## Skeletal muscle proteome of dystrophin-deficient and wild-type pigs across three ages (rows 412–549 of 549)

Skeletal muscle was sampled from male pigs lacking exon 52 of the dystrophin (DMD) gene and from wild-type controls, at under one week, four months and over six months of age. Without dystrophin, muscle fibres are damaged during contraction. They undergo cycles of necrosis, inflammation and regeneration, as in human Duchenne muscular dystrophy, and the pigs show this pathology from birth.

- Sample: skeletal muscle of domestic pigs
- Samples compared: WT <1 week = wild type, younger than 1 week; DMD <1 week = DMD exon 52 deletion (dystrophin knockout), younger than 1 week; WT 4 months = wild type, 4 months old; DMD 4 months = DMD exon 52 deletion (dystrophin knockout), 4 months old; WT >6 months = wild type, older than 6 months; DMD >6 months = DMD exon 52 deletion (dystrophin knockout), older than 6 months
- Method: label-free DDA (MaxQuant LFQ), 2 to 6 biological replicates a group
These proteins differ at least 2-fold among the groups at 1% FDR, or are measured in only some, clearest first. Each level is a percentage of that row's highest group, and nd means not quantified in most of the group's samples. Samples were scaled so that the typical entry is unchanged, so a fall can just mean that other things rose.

NP_001240850.1 (mannose-6-phosphate isomerase): WT <1 week = 62, DMD <1 week = 44, WT 4 months = 90, DMD 4 months = 87, WT >6 months = nd, DMD >6 months = 100; XP_013837334.2 (leiomodin-3): WT <1 week = 52, DMD <1 week = 31, WT 4 months = nd, DMD 4 months = 88, WT >6 months = nd, DMD >6 months = 100; NP_001090937.1 (cytochrome c oxidase subunit NDUFA4): WT <1 week = 100, DMD <1 week = 54, WT 4 months = 53, DMD 4 months = 43, WT >6 months = nd, DMD >6 months = 34; XP_005656819.2 (acyl carrier protein, mitochondrial isoform X1): WT <1 week = 100, DMD <1 week = 44, WT 4 months = 51, DMD 4 months = 45, WT >6 months = 40, DMD >6 months = 35; XP_020949365.1 (cytochrome c oxidase subunit 4 isoform 1, mitochondrial): WT <1 week = 100, DMD <1 week = 40, WT 4 months = 55, DMD 4 months = 48, WT >6 months = 52, DMD >6 months = 35; XP_020933449.1 (carnitine O-acetyltransferase isoform X1): WT <1 week = 82, DMD <1 week = 42, WT 4 months = 100, DMD 4 months = 65, WT >6 months = 100, DMD >6 months = 58; XP_003127676.1 (EF-hand domain-containing protein D2): WT <1 week = 25, DMD <1 week = 100, WT 4 months = nd, DMD 4 months = 83, WT >6 months = nd, DMD >6 months = 71; XP_005654813.1 (glucosidase 2 subunit beta isoform X1): WT <1 week = 36, DMD <1 week = 100, WT 4 months = nd, DMD 4 months = nd, WT >6 months = nd, DMD >6 months = 30; XP_020930257.1 (septin-2 isoform X2): WT <1 week = 57, DMD <1 week = 100, WT 4 months = nd, DMD 4 months = nd, WT >6 months = nd, DMD >6 months = 31; NP_998952.1 (alpha-1-antichymotrypsin 2 precursor): WT <1 week = 30, DMD <1 week = 26, WT 4 months = nd, DMD 4 months = 61, WT >6 months = nd, DMD >6 months = 100; XP_020921804.1 (AP-2 complex subunit beta isoform X2): WT <1 week = 37, DMD <1 week = 100, WT 4 months = nd, DMD 4 months = nd, WT >6 months = nd, DMD >6 months = nd; XP_003132357.4 (succinate--CoA ligase): WT <1 week = 100, DMD <1 week = 90, WT 4 months = nd, DMD 4 months = 34, WT >6 months = nd, DMD >6 months = 69; NP_001127815.1 (actin-related protein 3): WT <1 week = 34, DMD <1 week = 100, WT 4 months = nd, DMD 4 months = 53, WT >6 months = nd, DMD >6 months = 42; CAT (Catalase): WT <1 week = 83, DMD <1 week = 100, WT 4 months = 35, DMD 4 months = 35, WT >6 months = 37, DMD >6 months = 86; XP_003134854.3 (glycine--tRNA ligase): WT <1 week = 68, DMD <1 week = 100, WT 4 months = 100, DMD 4 months = 44, WT >6 months = nd, DMD >6 months = 26; XP_005663495.1 (protein S100-A10 isoform X1): WT <1 week = 26, DMD <1 week = 100, WT 4 months = nd, DMD 4 months = 74, WT >6 months = nd, DMD >6 months = 70; XP_020957538.1 (heterogeneous nuclear ribonucleoprotein D-like isoform X2): WT <1 week = 36, DMD <1 week = 100, WT 4 months = nd, DMD 4 months = nd, WT >6 months = nd, DMD >6 months = nd; XP_003126608.2 (NADH dehydrogenase): WT <1 week = 100, DMD <1 week = 50, WT 4 months = 70, DMD 4 months = 58, WT >6 months = 43, DMD >6 months = 32; GLUD1 (Glutamate dehydrogenase 1, mitochondrial): WT <1 week = 88, DMD <1 week = 100, WT 4 months = nd, DMD 4 months = 57, WT >6 months = nd, DMD >6 months = 31; XP_003125491.1 (cytochrome c1, heme protein, mitochondrial): WT <1 week = 100, DMD <1 week = 49, WT 4 months = 71, DMD 4 months = 66, WT >6 months = 65, DMD >6 months = 33; NP_001231091.1 (sorbitol dehydrogenase): WT <1 week = 33, DMD <1 week = nd, WT 4 months = nd, DMD 4 months = nd, WT >6 months = nd, DMD >6 months = 100; XP_020921244.1 (succinate--CoA ligase): WT <1 week = 100, DMD <1 week = 42, WT 4 months = 90, DMD 4 months = 70, WT >6 months = 75, DMD >6 months = 48; MDH1 (Malate dehydrogenase, cytoplasmic): WT <1 week = 100, DMD <1 week = 40, WT 4 months = 71, DMD 4 months = 46, WT >6 months = 66, DMD >6 months = 49.
NP_001090965.1 (cystatin-B): WT <1 week = 38, DMD <1 week = 100, WT 4 months = 38, DMD 4 months = 69, WT >6 months = 53, DMD >6 months = 92; XP_020958334.1 (40S ribosomal protein S27-like): WT <1 week = 66, DMD <1 week = 100, WT 4 months = nd, DMD 4 months = 42, WT >6 months = nd, DMD >6 months = 41; XP_020928360.1 (GTP-binding nuclear protein Ran): WT <1 week = 66, DMD <1 week = 100, WT 4 months = 53, DMD 4 months = 59, WT >6 months = 50, DMD >6 months = 62; XP_013853473.1 (myosin-binding protein C, slow-type isoform X4): WT <1 week = 62, DMD <1 week = 41, WT 4 months = 57, DMD 4 months = 93, WT >6 months = 69, DMD >6 months = 100; XP_003354038.1 (mitochondrial import inner membrane translocase subunit Tim13): WT <1 week = 100, DMD <1 week = 77, WT 4 months = 49, DMD 4 months = 41, WT >6 months = 37, DMD >6 months = 36; CS (Citrate synthase, mitochondrial): WT <1 week = 100, DMD <1 week = 50, WT 4 months = 79, DMD 4 months = 59, WT >6 months = 66, DMD >6 months = 45; XP_005657776.1 (zyxin): WT <1 week = 39, DMD <1 week = 100, WT 4 months = nd, DMD 4 months = nd, WT >6 months = nd, DMD >6 months = nd; CAMK2D (Calcium/calmodulin-dependent protein kinase type II subunit delta): WT <1 week = 51, DMD <1 week = 47, WT 4 months = 100, DMD 4 months = 85, WT >6 months = 78, DMD >6 months = 87; GOT1 (Aspartate aminotransferase, cytoplasmic): WT <1 week = 100, DMD <1 week = 36, WT 4 months = 79, DMD 4 months = 41, WT >6 months = 70, DMD >6 months = 49; XP_003127335.2 (sarcoplasmic reticulum histidine-rich calcium-binding protein): WT <1 week = 59, DMD <1 week = 37, WT 4 months = 100, DMD 4 months = 59, WT >6 months = 65, DMD >6 months = 36; XP_005661458.2 (NADH dehydrogenase): WT <1 week = 100, DMD <1 week = 50, WT 4 months = 71, DMD 4 months = 54, WT >6 months = 52, DMD >6 months = 35; XP_001929155.3 (GMP reductase 1 isoform X2): WT <1 week = 83, DMD <1 week = 39, WT 4 months = 100, DMD 4 months = 69, WT >6 months = 75, DMD >6 months = 63; NP_001239142.1 (delta-1-pyrroline-5-carboxylate dehydrogenase, mitochondrial): WT <1 week = 46, DMD <1 week = 36, WT 4 months = nd, DMD 4 months = 75, WT >6 months = nd, DMD >6 months = 100; XP_020942212.1 (40S ribosomal protein S15a isoform X1): WT <1 week = 58, DMD <1 week = 100, WT 4 months = nd, DMD 4 months = 41, WT >6 months = nd, DMD >6 months = 38; XP_020922086.1 (protein disulfide-isomerase): WT <1 week = 63, DMD <1 week = 100, WT 4 months = 50, DMD 4 months = 71, WT >6 months = 40, DMD >6 months = 81; SUCLG1 (Succinate--CoA ligase [ADP/GDP-forming] subunit alpha, mitochondrial): WT <1 week = 100, DMD <1 week = 45, WT 4 months = 88, DMD 4 months = 67, WT >6 months = 79, DMD >6 months = 52; NP_001161113.1 (copper transport protein ATOX1): WT <1 week = 38, DMD <1 week = 65, WT 4 months = nd, DMD 4 months = 59, WT >6 months = nd, DMD >6 months = 100; GLRX (Glutaredoxin-1): WT <1 week = 61, DMD <1 week = 61, WT 4 months = 39, DMD 4 months = 100, WT >6 months = nd, DMD >6 months = 99; CAPNS1 (Calpain small subunit 1): WT <1 week = 46, DMD <1 week = 57, WT 4 months = 61, DMD 4 months = 83, WT >6 months = 76, DMD >6 months = 100; XP_020933357.1 (cardiomyopathy-associated protein 5 isoform X1): WT <1 week = 100, DMD <1 week = nd, WT 4 months = 52, DMD 4 months = 30, WT >6 months = 40, DMD >6 months = 30; ARL6IP5 (PRA1 family protein 3): WT <1 week = 38, DMD <1 week = 46, WT 4 months = 41, DMD 4 months = 100, WT >6 months = 45, DMD >6 months = 75; XP_020920163.1 (voltage-dependent L-type calcium channel subunit alpha-1S): WT <1 week = 43, DMD <1 week = nd, WT 4 months = 98, DMD 4 months = 59, WT >6 months = 100, DMD >6 months = nd; XP_020949269.1 (delta(3,5)-Delta(2,4)-dienoyl-CoA isomerase, mitochondrial isoform X2): WT <1 week = 100, DMD <1 week = 40, WT 4 months = nd, DMD 4 months = nd, WT >6 months = nd, DMD >6 months = nd.
NP_001157478.1 (protein AMBP precursor): WT <1 week = 35, DMD <1 week = 100, WT 4 months = nd, DMD 4 months = nd, WT >6 months = nd, DMD >6 months = 63; XP_013838560.1 (small nuclear ribonucleoprotein Sm D3 isoform X1): WT <1 week = 65, DMD <1 week = 100, WT 4 months = nd, DMD 4 months = nd, WT >6 months = nd, DMD >6 months = 42; ATP5MF (ATP synthase F(0) complex subunit f, mitochondrial): WT <1 week = 100, DMD <1 week = 35, WT 4 months = 56, DMD 4 months = 61, WT >6 months = 53, DMD >6 months = 35; XP_020929234.1 (dihydropyrimidinase-related protein 2 isoform X2): WT <1 week = 52, DMD <1 week = 100, WT 4 months = nd, DMD 4 months = 41, WT >6 months = nd, DMD >6 months = 71; NP_001231205.1 (thioredoxin-like protein 1): WT <1 week = 44, DMD <1 week = 100, WT 4 months = nd, DMD 4 months = nd, WT >6 months = 63, DMD >6 months = 45; XP_020922642.1 (polymerase I and transcript release factor): WT <1 week = 82, DMD <1 week = 100, WT 4 months = 60, DMD 4 months = 73, WT >6 months = 42, DMD >6 months = 83; XP_003122486.1 (NADH dehydrogenase): WT <1 week = 100, DMD <1 week = 55, WT 4 months = 72, DMD 4 months = 58, WT >6 months = 52, DMD >6 months = 42; XP_020946648.1 (microfibrillar-associated protein 5 isoform X3): WT <1 week = 33, DMD <1 week = 100, WT 4 months = nd, DMD 4 months = nd, WT >6 months = nd, DMD >6 months = nd; XP_005673553.1 (peroxiredoxin-4 isoform X2): WT <1 week = 41, DMD <1 week = 64, WT 4 months = 100, DMD 4 months = 75, WT >6 months = 100, DMD >6 months = 94; NP_001231066.1 (ATP synthase subunit g, mitochondrial): WT <1 week = 100, DMD <1 week = 60, WT 4 months = 68, DMD 4 months = 53, WT >6 months = 61, DMD >6 months = 44; RPS16 (Small ribosomal subunit protein uS9): WT <1 week = 88, DMD <1 week = 100, WT 4 months = 37, DMD 4 months = 47, WT >6 months = nd, DMD >6 months = 38; XP_005666819.2 (general vesicular transport factor p115): WT <1 week = 100, DMD <1 week = 92, WT 4 months = nd, DMD 4 months = 48, WT >6 months = nd, DMD >6 months = 40; XP_020954121.1 (chloride intracellular channel protein 1): WT <1 week = 43, DMD <1 week = 100, WT 4 months = nd, DMD 4 months = 56, WT >6 months = nd, DMD >6 months = 71; XP_003131575.2 (puromycin-sensitive aminopeptidase): WT <1 week = 43, DMD <1 week = 45, WT 4 months = 58, DMD 4 months = 71, WT >6 months = 100, DMD >6 months = 73; ETFB (Electron transfer flavoprotein subunit beta): WT <1 week = 100, DMD <1 week = 54, WT 4 months = 55, DMD 4 months = 51, WT >6 months = 57, DMD >6 months = 42; ACADM (Medium-chain specific acyl-CoA dehydrogenase, mitochondrial): WT <1 week = 100, DMD <1 week = 49, WT 4 months = 51, DMD 4 months = 39, WT >6 months = 71, DMD >6 months = 45; NP_001231937.1 (26S proteasome regulatory subunit 7): WT <1 week = 65, DMD <1 week = 100, WT 4 months = nd, DMD 4 months = 48, WT >6 months = nd, DMD >6 months = 52; NP_001230406.1 (26S proteasome non-ATPase regulatory subunit 2): WT <1 week = 72, DMD <1 week = 100, WT 4 months = nd, DMD 4 months = 44, WT >6 months = nd, DMD >6 months = nd; XP_020951248.1 (chloride intracellular channel protein 4): WT <1 week = 46, DMD <1 week = 100, WT 4 months = nd, DMD 4 months = nd, WT >6 months = nd, DMD >6 months = 45; XP_020926897.1 (fragile X mental retardation syndrome-related protein 1 isoform X1): WT <1 week = 100, DMD <1 week = 70, WT 4 months = 65, DMD 4 months = 60, WT >6 months = nd, DMD >6 months = 33; NP_001090944.2 (NADH dehydrogenase): WT <1 week = 100, DMD <1 week = 69, WT 4 months = 75, DMD 4 months = 57, WT >6 months = 54, DMD >6 months = 40; DLST (Dihydrolipoyllysine-residue succinyltransferase component of 2-oxoglutarate dehydrogenase complex, mitochondrial): WT <1 week = 100, DMD <1 week = 63, WT 4 months = 87, DMD 4 months = 62, WT >6 months = 63, DMD >6 months = 40; XP_020956357.1 (synaptopodin-2 isoform X1): WT <1 week = 51, DMD <1 week = 49, WT 4 months = 94, DMD 4 months = 78, WT >6 months = 100, DMD >6 months = 97.
XP_005663205.1 (4-trimethylaminobutyraldehyde dehydrogenase isoform X1): WT <1 week = 40, DMD <1 week = 44, WT 4 months = 75, DMD 4 months = 60, WT >6 months = 87, DMD >6 months = 100; XP_003121503.3 (asparagine--tRNA ligase, cytoplasmic isoform X2): WT <1 week = 34, DMD <1 week = 100, WT 4 months = nd, DMD 4 months = nd, WT >6 months = nd, DMD >6 months = nd; XP_003131937.2 (smoothelin-like protein 2 isoform X3): WT <1 week = 42, DMD <1 week = 35, WT 4 months = 75, DMD 4 months = nd, WT >6 months = 100, DMD >6 months = nd; XP_003354050.1 (elongation factor 2 isoform X1): WT <1 week = 77, DMD <1 week = 100, WT 4 months = 52, DMD 4 months = 56, WT >6 months = 49, DMD >6 months = 51; XP_003131820.1 (60S ribosomal protein L23a): WT <1 week = 98, DMD <1 week = 100, WT 4 months = 45, DMD 4 months = 50, WT >6 months = nd, DMD >6 months = 47; NP_001229990.1 (alpha-actinin-1): WT <1 week = 36, DMD <1 week = 69, WT 4 months = 100, DMD 4 months = 64, WT >6 months = 97, DMD >6 months = 76; NP_001172064.1 (actin-related protein 2/3 complex subunit 3): WT <1 week = 35, DMD <1 week = 100, WT 4 months = nd, DMD 4 months = nd, WT >6 months = nd, DMD >6 months = nd; DES (Desmin): WT <1 week = 58, DMD <1 week = 100, WT 4 months = 40, DMD 4 months = 79, WT >6 months = 45, DMD >6 months = 63; XP_005667358.1 (acetyl-CoA acetyltransferase, mitochondrial isoform X1): WT <1 week = 100, DMD <1 week = 56, WT 4 months = 74, DMD 4 months = 61, WT >6 months = 57, DMD >6 months = 44; XP_005666843.1 (septin-11 isoform X8): WT <1 week = 53, DMD <1 week = 100, WT 4 months = nd, DMD 4 months = 42, WT >6 months = nd, DMD >6 months = 81; NP_001231403.1 (peroxiredoxin-2): WT <1 week = 60, DMD <1 week = 43, WT 4 months = 67, DMD 4 months = 61, WT >6 months = 100, DMD >6 months = 89; RPS20 (Small ribosomal subunit protein uS10): WT <1 week = 78, DMD <1 week = 100, WT 4 months = nd, DMD 4 months = 56, WT >6 months = nd, DMD >6 months = 47; XP_003124603.3 (cytochrome b-c1 complex subunit 2, mitochondrial): WT <1 week = 100, DMD <1 week = 58, WT 4 months = 72, DMD 4 months = 65, WT >6 months = 79, DMD >6 months = 46; XP_003129916.2 (heat shock protein beta-2): WT <1 week = 47, DMD <1 week = 89, WT 4 months = 46, DMD 4 months = 93, WT >6 months = 64, DMD >6 months = 100; XP_020926708.1 (splicing factor U2AF 35 kDa subunit isoform X2): WT <1 week = 44, DMD <1 week = 100, WT 4 months = nd, DMD 4 months = nd, WT >6 months = nd, DMD >6 months = nd; XP_003481157.2 (glycerol-3-phosphate phosphatase): WT <1 week = 100, DMD <1 week = 56, WT 4 months = 82, DMD 4 months = 41, WT >6 months = 70, DMD >6 months = 38; XP_003480935.1 (receptor expression-enhancing protein 5): WT <1 week = 41, DMD <1 week = 48, WT 4 months = 76, DMD 4 months = 79, WT >6 months = nd, DMD >6 months = 100; XP_003127107.1 (heat shock protein beta-6): WT <1 week = 95, DMD <1 week = 51, WT 4 months = 44, DMD 4 months = 100, WT >6 months = 50, DMD >6 months = 89; XP_005666247.1 (protein transport protein Sec23A): WT <1 week = 37, DMD <1 week = 100, WT 4 months = nd, DMD 4 months = nd, WT >6 months = nd, DMD >6 months = 45; XP_001926664.3 (cytochrome b-c1 complex subunit 1, mitochondrial isoform X4): WT <1 week = 100, DMD <1 week = 61, WT 4 months = 82, DMD 4 months = 62, WT >6 months = 76, DMD >6 months = 49; XP_003359596.1 (kelch-like protein 41): WT <1 week = 49, DMD <1 week = 49, WT 4 months = 66, DMD 4 months = 87, WT >6 months = 85, DMD >6 months = 100; XP_003129968.1 (40S ribosomal protein S25): WT <1 week = 92, DMD <1 week = 100, WT 4 months = 44, DMD 4 months = 52, WT >6 months = nd, DMD >6 months = 45; XP_020938314.1 (src substrate cortactin isoform X2): WT <1 week = 44, DMD <1 week = 100, WT 4 months = nd, DMD 4 months = nd, WT >6 months = nd, DMD >6 months = nd.
NP_001230424.1 (cytoplasmic dynein 1 intermediate chain 2): WT <1 week = 58, DMD <1 week = 100, WT 4 months = nd, DMD 4 months = 47, WT >6 months = nd, DMD >6 months = 66; XP_020936664.1 (calpastatin isoform X25): WT <1 week = 39, DMD <1 week = 50, WT 4 months = nd, DMD 4 months = 72, WT >6 months = nd, DMD >6 months = 100; XP_020923109.1 (26S proteasome non-ATPase regulatory subunit 11): WT <1 week = 72, DMD <1 week = 100, WT 4 months = nd, DMD 4 months = nd, WT >6 months = nd, DMD >6 months = 39; XP_003127229.3 (40S ribosomal protein S19 isoform X2): WT <1 week = 65, DMD <1 week = 100, WT 4 months = nd, DMD 4 months = 45, WT >6 months = nd, DMD >6 months = 44; XP_020932660.1 (NAD(P) transhydrogenase, mitochondrial isoform X1): WT <1 week = 100, DMD <1 week = 43, WT 4 months = 70, DMD 4 months = 62, WT >6 months = 68, DMD >6 months = 41; NP_001038037.3 (myosin regulatory light chain 2 protein isoform 1): WT <1 week = 52, DMD <1 week = 100, WT 4 months = nd, DMD 4 months = 42, WT >6 months = nd, DMD >6 months = 49; NP_001231086.1 (peptidyl-prolyl cis-trans isomerase FKBP3): WT <1 week = 73, DMD <1 week = 48, WT 4 months = 96, DMD 4 months = 99, WT >6 months = 100, DMD >6 months = 96; ITGB1BP2 (Integrin beta-1-binding protein 2): WT <1 week = 100, DMD <1 week = 44, WT 4 months = nd, DMD 4 months = 77, WT >6 months = nd, DMD >6 months = nd; SDHB (Succinate dehydrogenase [ubiquinone] iron-sulfur subunit, mitochondrial): WT <1 week = 100, DMD <1 week = 61, WT 4 months = 68, DMD 4 months = 49, WT >6 months = 66, DMD >6 months = 51; XP_020932993.1 (microtubule-associated protein RP/EB family member 1 isoform X1): WT <1 week = 45, DMD <1 week = 100, WT 4 months = nd, DMD 4 months = nd, WT >6 months = nd, DMD >6 months = nd; DCTN2 (Dynactin subunit 2): WT <1 week = 54, DMD <1 week = 59, WT 4 months = nd, DMD 4 months = 38, WT >6 months = nd, DMD >6 months = 100; XP_001927667.1 (laforin isoform X1): WT <1 week = 44, DMD <1 week = nd, WT 4 months = 100, DMD 4 months = nd, WT >6 months = nd, DMD >6 months = nd; XP_020921780.1 (glyoxylate reductase/hydroxypyruvate reductase): WT <1 week = 46, DMD <1 week = 47, WT 4 months = 88, DMD 4 months = 77, WT >6 months = 100, DMD >6 months = nd; HPRT1 (Hypoxanthine-guanine phosphoribosyltransferase): WT <1 week = 55, DMD <1 week = 100, WT 4 months = nd, DMD 4 months = 41, WT >6 months = nd, DMD >6 months = nd; NP_001106165.1 (heterogeneous nuclear ribonucleoprotein A/B): WT <1 week = 48, DMD <1 week = 100, WT 4 months = nd, DMD 4 months = nd, WT >6 months = nd, DMD >6 months = nd; XP_020951713.1 (vesicle-associated membrane protein-associated protein A isoform X2): WT <1 week = 61, DMD <1 week = 46, WT 4 months = 82, DMD 4 months = 100, WT >6 months = 68, DMD >6 months = 79; ESD (S-formylglutathione hydrolase): WT <1 week = 57, DMD <1 week = 49, WT 4 months = 100, DMD 4 months = 83, WT >6 months = 95, DMD >6 months = 74; XP_005672173.1 (NADH-ubiquinone oxidoreductase 75 kDa subunit, mitochondrial): WT <1 week = 100, DMD <1 week = 62, WT 4 months = 71, DMD 4 months = 57, WT >6 months = 54, DMD >6 months = 45; XP_003354151.1 (cAMP-dependent protein kinase catalytic subunit alpha isoform X2): WT <1 week = 77, DMD <1 week = 52, WT 4 months = nd, DMD 4 months = 100, WT >6 months = 45, DMD >6 months = 54; NP_001103415.1 (cadherin-13 precursor): WT <1 week = 43, DMD <1 week = 49, WT 4 months = nd, DMD 4 months = 85, WT >6 months = nd, DMD >6 months = 100; NP_001231616.1 (60S ribosomal protein L36): WT <1 week = 82, DMD <1 week = 100, WT 4 months = nd, DMD 4 months = 40, WT >6 months = nd, DMD >6 months = 44; XP_003123039.1 (ATP synthase subunit delta, mitochondrial): WT <1 week = 100, DMD <1 week = 49, WT 4 months = 84, DMD 4 months = 52, WT >6 months = 40, DMD >6 months = 40; XP_020950938.1 (alpha-enolase isoform X1): WT <1 week = 48, DMD <1 week = 80, WT 4 months = 88, DMD 4 months = 83, WT >6 months = 88, DMD >6 months = 100.
XP_013844819.1 (3-hydroxybutyrate dehydrogenase type 2): WT <1 week = 50, DMD <1 week = 42, WT 4 months = 100, DMD 4 months = 58, WT >6 months = nd, DMD >6 months = 86; AHCY (Adenosylhomocysteinase): WT <1 week = 55, DMD <1 week = 100, WT 4 months = 48, DMD 4 months = 65, WT >6 months = 68, DMD >6 months = 82; NP_001171999.1 (ran-specific GTPase-activating protein): WT <1 week = 56, DMD <1 week = 100, WT 4 months = nd, DMD 4 months = nd, WT >6 months = nd, DMD >6 months = 43; GANAB (Neutral alpha-glucosidase AB): WT <1 week = 51, DMD <1 week = 100, WT 4 months = nd, DMD 4 months = 45, WT >6 months = nd, DMD >6 months = 41; NP_001231560.1 (cytoskeleton-associated protein 4): WT <1 week = 46, DMD <1 week = 100, WT 4 months = nd, DMD 4 months = nd, WT >6 months = nd, DMD >6 months = nd; XP_003131576.3 (importin subunit beta-1): WT <1 week = 66, DMD <1 week = 100, WT 4 months = 52, DMD 4 months = 64, WT >6 months = 50, DMD >6 months = 75; ATP5ME (ATP synthase F(0) complex subunit e, mitochondrial): WT <1 week = 100, DMD <1 week = 55, WT 4 months = 64, DMD 4 months = 59, WT >6 months = 52, DMD >6 months = 46; DLD (Dihydrolipoyl dehydrogenase, mitochondrial): WT <1 week = 100, DMD <1 week = 57, WT 4 months = 81, DMD 4 months = 62, WT >6 months = 63, DMD >6 months = 49; NP_001231080.1 (26S proteasome regulatory subunit 4): WT <1 week = 73, DMD <1 week = 100, WT 4 months = nd, DMD 4 months = 49, WT >6 months = nd, DMD >6 months = 44; XP_005656654.1 (integrin-linked protein kinase isoform X2): WT <1 week = 58, DMD <1 week = 100, WT 4 months = nd, DMD 4 months = nd, WT >6 months = nd, DMD >6 months = 48; XP_020922719.1 (LIM and SH3 domain protein 1 isoform X1): WT <1 week = 46, DMD <1 week = 100, WT 4 months = nd, DMD 4 months = nd, WT >6 months = nd, DMD >6 months = 69; RDX (Radixin): WT <1 week = 43, DMD <1 week = 44, WT 4 months = 100, DMD 4 months = 75, WT >6 months = nd, DMD >6 months = 74; XP_020944640.1 (beta-1-syntrophin): WT <1 week = 48, DMD <1 week = nd, WT 4 months = 100, DMD 4 months = nd, WT >6 months = 56, DMD >6 months = nd; XP_013851035.1 (RNA-binding protein FUS isoform X1): WT <1 week = 50, DMD <1 week = 100, WT 4 months = nd, DMD 4 months = nd, WT >6 months = nd, DMD >6 months = nd; XP_003360292.2 (pyruvate dehydrogenase E1 component subunit alpha, somatic form, mitochondrial): WT <1 week = 100, DMD <1 week = 60, WT 4 months = 63, DMD 4 months = 51, WT >6 months = 56, DMD >6 months = 47; XP_001929518.1 (peptidyl-prolyl cis-trans isomerase F, mitochondrial isoform X1): WT <1 week = 100, DMD <1 week = 45, WT 4 months = nd, DMD 4 months = nd, WT >6 months = nd, DMD >6 months = nd; XP_020942457.1 (NADH dehydrogenase): WT <1 week = 100, DMD <1 week = 48, WT 4 months = 57, DMD 4 months = 52, WT >6 months = 51, DMD >6 months = 46; XP_020942084.1 (major vault protein): WT <1 week = nd, DMD <1 week = 49, WT 4 months = nd, DMD 4 months = 100, WT >6 months = nd, DMD >6 months = 60; PGM3 (Phosphoacetylglucosamine mutase): WT <1 week = 52, DMD <1 week = 50, WT 4 months = nd, DMD 4 months = 100, WT >6 months = nd, DMD >6 months = 96; XP_020940527.1 (proline-rich basic protein 1): WT <1 week = 72, DMD <1 week = 48, WT 4 months = nd, DMD 4 months = 91, WT >6 months = nd, DMD >6 months = 100; XP_005663429.1 (tropomyosin alpha-3 chain isoform X13): WT <1 week = 49, DMD <1 week = 100, WT 4 months = nd, DMD 4 months = 58, WT >6 months = nd, DMD >6 months = 97; NP_001090953.1 (cytochrome c oxidase subunit 7A2, mitochondrial): WT <1 week = 100, DMD <1 week = 47, WT 4 months = nd, DMD 4 months = nd, WT >6 months = nd, DMD >6 months = nd; XP_003361930.1 (NADH dehydrogenase): WT <1 week = 100, DMD <1 week = 49, WT 4 months = 78, DMD 4 months = 60, WT >6 months = 80, DMD >6 months = nd.